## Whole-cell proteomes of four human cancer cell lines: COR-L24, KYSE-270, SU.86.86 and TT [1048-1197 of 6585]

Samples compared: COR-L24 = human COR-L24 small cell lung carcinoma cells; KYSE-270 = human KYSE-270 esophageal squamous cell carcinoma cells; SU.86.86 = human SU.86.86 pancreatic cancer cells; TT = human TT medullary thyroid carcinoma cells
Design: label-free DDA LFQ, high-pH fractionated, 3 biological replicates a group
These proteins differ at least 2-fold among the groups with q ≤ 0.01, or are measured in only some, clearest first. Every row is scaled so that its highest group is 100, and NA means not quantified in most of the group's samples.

| gene name | name | COR-L24 | KYSE-270 | SU.86.86 | TT |
| --- | --- | --- | --- | --- | --- |
| YWHAH | 14-3-3 protein eta | 100 | 15 | 30 | 39 |
| RALGAPB | Ral GTPase-activating protein subunit beta | 100 | 11 | 10 | 82 |
| CYSTM1 | Cysteine-rich and transmembrane domain-containing protein 1 | 57 | 7 | 17 | 100 |
| OCIAD1 | OCIA domain-containing protein 1 | 10 | 45 | 87 | 100 |
| PCBP4 | Poly(rC)-binding protein 4 | 100 | 10 | 7 | 17 |
| TSPAN15 | Tetraspanin-15 | 100 | 10 | 47 | 43 |
| PCSK2 | Neuroendocrine convertase 2 | 6 | NA | NA | 100 |
| CARHSP1 | Calcium-regulated heat-stable protein 1 | 100 | 10 | 13 | 48 |
| CCDC51 | Mitochondrial potassium channel | 11 | 100 | 47 | 36 |
| BLVRB | Flavin reductase (NADPH) | 17 | 9 | 100 | 28 |
| NOC4L | Nucleolar complex protein 4 homolog | 14 | 100 | 84 | 23 |
| HLA-DQB1 | HLA class II histocompatibility antigen, DQ beta 1 chain | 3 | 100 | NA | NA |
| VLDLR | Very low-density lipoprotein receptor | 100 | 3 | 6 | 5 |
| PARP9 | Protein mono-ADP-ribosyltransferase PARP9 | 3 | 63 | 100 | 77 |
| PFKP | ATP-dependent 6-phosphofructokinase, platelet type | 100 | 22 | 29 | 16 |
| MAPRE2 | Microtubule-associated protein RP/EB family member 2 | 43 | 40 | 3 | 100 |
| ARMC9 | LisH domain-containing protein ARMC9 | 100 | 50 | 3 | 4 |
| UACA | Uveal autoantigen with coiled-coil domains and ankyrin repeats | 30 | 11 | 100 | NA |
| ZBTB38 | Zinc finger and BTB domain-containing protein 38 | NA | 28 | 4 | 100 |
| MRPL18 | Large ribosomal subunit protein uL18m | 13 | 82 | 100 | 58 |
| ADAM17 | Disintegrin and metalloproteinase domain-containing protein 17 | 11 | 100 | 79 | 20 |
| SSX2IP | Afadin- and alpha-actinin-binding protein | 100 | 5 | NA | NA |
| PDZD8 | PDZ domain-containing protein 8 | 69 | 8 | 71 | 100 |
| BTG3 | Protein BTG3 | NA | 82 | 100 | 5 |
| COX19 | Cytochrome c oxidase assembly protein COX19 | 8 | 100 | 16 | 9 |
| TRAP1 | Heat shock protein 75 kDa, mitochondrial | 17 | 87 | 100 | 52 |
| GDA | Guanine deaminase | NA | 6 | 100 | NA |
| TASOR2 | Protein TASOR 2 | 8 | 100 | 17 | 14 |
| NELL1 | Protein kinase C-binding protein NELL1 | 100 | NA | NA | 5 |
| PTRHD1 | Putative peptidyl-tRNA hydrolase PTRHD1 | 100 | 14 | 17 | 96 |
| MATN2 | Matrilin-2 | NA | 2 | NA | 100 |
| GLB1 | Beta-galactosidase | 11 | 27 | 18 | 100 |
| SPOCK1 | Testican-1 | 100 | 7 | 9 | 49 |
| PARS2 | Probable proline--tRNA ligase, mitochondrial | 32 | 100 | 42 | 7 |
| FRMD8 | FERM domain-containing protein 8 | 7 | 100 | 26 | 9 |
| SLC7A8 | Large neutral amino acids transporter small subunit 2 | 3 | NA | NA | 100 |
| PSMB9 | Proteasome subunit beta type-9 | 6 | 83 | 100 | 12 |
| BANP | Protein BANP | 10 | 100 | 84 | 26 |
| SHTN1 | Shootin-1 | 100 | 18 | 14 | 45 |
| VPS13A | Intermembrane lipid transfer protein VPS13A | 69 | 100 | 9 | 73 |
| HPRT1 | Hypoxanthine-guanine phosphoribosyltransferase | 100 | 24 | 10 | 34 |
| CXADR | Coxsackievirus and adenovirus receptor | 100 | 12 | 27 | 52 |
| SURF6 | Surfeit locus protein 6 | 12 | 100 | 48 | 16 |
| WDR12 | Ribosome biogenesis protein WDR12 | 36 | 86 | 100 | 13 |
| GPC6 | Glypican-6 | 100 | 12 | 10 | 18 |
| OXR1 | Oxidation resistance protein 1 | 11 | 4 | 5 | 100 |
| PDLIM5 | PDZ and LIM domain protein 5 | 11 | 30 | 100 | 33 |
| MTUS1 | Microtubule-associated tumor suppressor 1 | 100 | 71 | 7 | 52 |
| SPATA20 | Spermatogenesis-associated protein 20 | NA | 10 | 17 | 100 |
| GFER | FAD-linked sulfhydryl oxidase ALR | 10 | 100 | 78 | 66 |
| HAUS6 | HAUS augmin-like complex subunit 6 | 100 | 59 | 31 | 4 |
| C2orf69 | Mitochondrial protein C2orf69 | 100 | 4 | NA | 3 |
| BSG | Basigin | 28 | 100 | 58 | 15 |
| SLC15A4 | Solute carrier family 15 member 4 | 82 | 7 | 100 | 14 |
| ABCC3 | ATP-binding cassette sub-family C member 3 | NA | 9 | 100 | NA |
| SRGAP2 | SLIT-ROBO Rho GTPase-activating protein 2 | 100 | 9 | 11 | 54 |
| SIAE | Sialate O-acetylesterase | NA | 10 | 6 | 100 |
| LYRM2 | LYR motif-containing protein 2 | 6 | 34 | 17 | 100 |
| ACOT9 | Acyl-coenzyme A thioesterase 9, mitochondrial | 13 | 100 | 93 | 24 |
| DENND6A | Protein DENND6A | 100 | 20 | 4 | NA |
| SPRY4 | Protein sprouty homolog 4 | 7 | 28 | 100 | 48 |
| PCBD2 | Pterin-4-alpha-carbinolamine dehydratase 2 | 50 | 11 | 75 | 100 |
| SORT1 | Sortilin | 100 | 70 | 8 | 13 |
| ANO10 | Anoctamin-10 | 43 | 64 | 100 | 7 |
| CDC25C | M-phase inducer phosphatase 3 | 100 | NA | NA | 3 |
| TCP11L1 | T-complex protein 11-like protein 1 | 100 | 3 | NA | 25 |
| SEMA3E | Semaphorin-3E | 5 | NA | NA | 100 |
| ATP1B3 | Sodium/potassium-transporting ATPase subunit beta-3 | 53 | 100 | 32 | 14 |
| UBE2Q1 | Ubiquitin-conjugating enzyme E2 Q1 | 100 | 3 | 13 | 69 |
| CYC1 | Cytochrome c1, heme protein, mitochondrial | 12 | 76 | 100 | 87 |
| CYP1B1 | Cytochrome P450 1B1 | 18 | 4 | 100 | 4 |
| CORO1C | Coronin-1C | 13 | 70 | 100 | 33 |
| ZNF281 | Zinc finger protein 281 | 10 | 100 | 34 | 34 |
| EXOSC10 | Exosome complex component 10 | 16 | 100 | 81 | 29 |
| TTC38 | Tetratricopeptide repeat protein 38 | 100 | NA | NA | 2 |
| VAMP8 | Vesicle-associated membrane protein 8 | 7 | 69 | 100 | 62 |
| RBM19 | Probable RNA-binding protein 19 | 12 | 100 | 86 | 22 |
| IFI30 | Gamma-interferon-inducible lysosomal thiol reductase | 27 | 28 | 6 | 100 |
| NAT1 | Arylamine N-acetyltransferase 1 | NA | 3 | NA | 100 |
| L3HYPDH | Trans-3-hydroxy-L-proline dehydratase | NA | 2 | 100 | NA |
| CDCP1 | CUB domain-containing protein 1 | 21 | 32 | 100 | 14 |
| GALNT4 | Polypeptide N-acetylgalactosaminyltransferase 4 | NA | 42 | 100 | 7 |
| STK32C | Serine/threonine-protein kinase 32C | 29 | 5 | NA | 100 |
| FOXO6 | Forkhead box protein O6 | 100 | NA | NA | 2 |
| MCOLN1 | Mucolipin-1 | 24 | NA | 9 | 100 |
| IFIT1 | Antiviral innate immune response effector IFIT1 | NA | 2 | 100 | 2 |
| SPCS3 | Signal peptidase complex subunit 3 | 9 | 24 | 65 | 100 |
| ORC1 | Origin recognition complex subunit 1 | 5 | 100 | 8 | NA |
| ENAH | Protein enabled homolog | 100 | 33 | 14 | 43 |
| BCORL1 | BCL-6 corepressor-like protein 1 | NA | 100 | NA | 5 |
| XPOT | Exportin-T | 100 | 19 | 15 | 16 |
| COX20 | Cytochrome c oxidase assembly protein COX20, mitochondrial | 12 | 37 | 70 | 100 |
| NEB | Nebulin | 100 | NA | 8 | 4 |
| CEP78 | Centrosomal protein of 78 kDa | 100 | 19 | 3 | NA |
| CEACAM1 | Cell adhesion molecule CEACAM1 | NA | NA | 6 | 100 |
| IAH1 | Isoamyl acetate-hydrolyzing esterase 1 homolog | 100 | 6 | 33 | 75 |
| PPM1B | Protein phosphatase 1B | 100 | 7 | 27 | 90 |
| AKR1B10 | Aldo-keto reductase family 1 member B10 | 100 | NA | 10 | NA |
| NHSL3 | NHS-like protein 3 | 41 | 67 | 100 | 14 |
| CNTN3 | Contactin-3 | 100 | 4 | NA | NA |
| MACC1 | Metastasis-associated in colon cancer protein 1 | NA | 3 | 100 | 4 |
| ENOPH1 | Enolase-phosphatase E1 | 77 | 8 | 46 | 100 |
| BLOC1S3 | Biogenesis of lysosome-related organelles complex 1 subunit 3 | 69 | 35 | 8 | 100 |
| SPOUT1 | 28S rRNA (uridine-N(3))-methyltransferase | 8 | 100 | 52 | 2 |
| CD59 | CD59 glycoprotein | 9 | 42 | 100 | 33 |
| SH3GLB2 | Endophilin-B2 | 100 | 13 | 11 | 26 |
| ZNF22 | Zinc finger protein 22 | 17 | 100 | 12 | 59 |
| GJC1 | Gap junction gamma-1 protein | 100 | 6 | 5 | NA |
| ACOT1 | Acyl-coenzyme A thioesterase 1 | 83 | 13 | 45 | 100 |
| MDH1 | Malate dehydrogenase, cytoplasmic | 81 | 15 | 14 | 100 |
| ABCC5 | ATP-binding cassette sub-family C member 5 | 77 | 100 | 3 | 9 |
| NUTF2 | Nuclear transport factor 2 | 72 | 22 | 16 | 100 |
| BBX | HMG box transcription factor BBX | 10 | 100 | 50 | 29 |
| XPO7 | Exportin-7 | 100 | 37 | 14 | 31 |
| GDI2 | Rab GDP dissociation inhibitor beta | 100 | 17 | 22 | 66 |
| YRDC | Threonylcarbamoyl-AMP synthase | 100 | 12 | 12 | 17 |
| NASP | Nuclear autoantigenic sperm protein | 100 | 62 | 24 | 14 |
| NUDT8 | Mitochondrial coenzyme A diphosphatase NUDT8 | 3 | 100 | 17 | NA |
| SBF1 | Myotubularin-related protein 5 | 100 | 2 | 44 | 89 |
| DLGAP4 | Disks large-associated protein 4 | 93 | 11 | 26 | 100 |
| UBE2D3 | Ubiquitin-conjugating enzyme E2 D3 | 60 | 11 | 37 | 100 |
| GRIPAP1 | GRIP1-associated protein 1 | 94 | 30 | 9 | 100 |
| NLRP2 | NACHT, LRR and PYD domains-containing protein 2 | NA | 6 | 18 | 100 |
| EBF1 | Transcription factor COE1 | 100 | 3 | NA | NA |
| INPP5F | Phosphatidylinositide phosphatase SAC2 | 100 | 23 | 7 | 42 |
| ACBD7 | Acyl-CoA-binding domain-containing protein 7 | 100 | 12 | NA | 6 |
| NUFIP1 | FMR1-interacting protein NUFIP1 | 8 | 100 | 66 | 6 |
| ITM2B | Integral membrane protein 2B | 100 | 10 | 18 | 12 |
| DCN | Decorin | 100 | 5 | NA | NA |
| DDX18 | ATP-dependent RNA helicase DDX18 | 32 | 59 | 100 | 15 |
| SLC27A3 | Long-chain fatty acid transport protein 3 | 65 | 36 | 12 | 100 |
| H2AC21 | Histone H2A type 2-B | 11 | 43 | 44 | 100 |
| GLMN | Glomulin | 100 | 33 | 18 | 6 |
| C1orf43 | Protein C1orf43 | 66 | 5 | 63 | 100 |
| SGSM3 | Small G protein signaling modulator 3 | 6 | 8 | 27 | 100 |
| NRGN | Neurogranin | 3 | NA | NA | 100 |
| ARHGAP21 | Rho GTPase-activating protein 21 | 100 | 21 | 9 | 46 |
| GTPBP1 | GTP-binding protein 1 | 100 | 12 | 30 | 41 |
| KRAS | GTPase KRas | 11 | 32 | 100 | 25 |
| MTRF1L | Peptide chain release factor 1-like, mitochondrial | 6 | 41 | 17 | 100 |
| PWP2 | Periodic tryptophan protein 2 homolog | 16 | 100 | 77 | 18 |
| PKP4 | Plakophilin-4 | 100 | 14 | 41 | 22 |
| ERBB2 | Receptor tyrosine-protein kinase erbB-2 | NA | 100 | 8 | 5 |
| RABIF | Guanine nucleotide exchange factor MSS4 | 64 | 22 | 10 | 100 |
| NUDT5 | ADP-sugar pyrophosphatase | 100 | 16 | 19 | 41 |
| AK3 | GTP:AMP phosphotransferase AK3, mitochondrial | 16 | 29 | 100 | 82 |
| AP3S2 | AP-3 complex subunit sigma-2 | 36 | 7 | 35 | 100 |
| EFNB1 | Ephrin-B1 | 76 | 100 | NA | 9 |
| AMIGO2 | Amphoterin-induced protein 2 | 38 | 4 | 34 | 100 |
| EFCAB14 | EF-hand calcium-binding domain-containing protein 14 | 100 | 24 | 21 | 6 |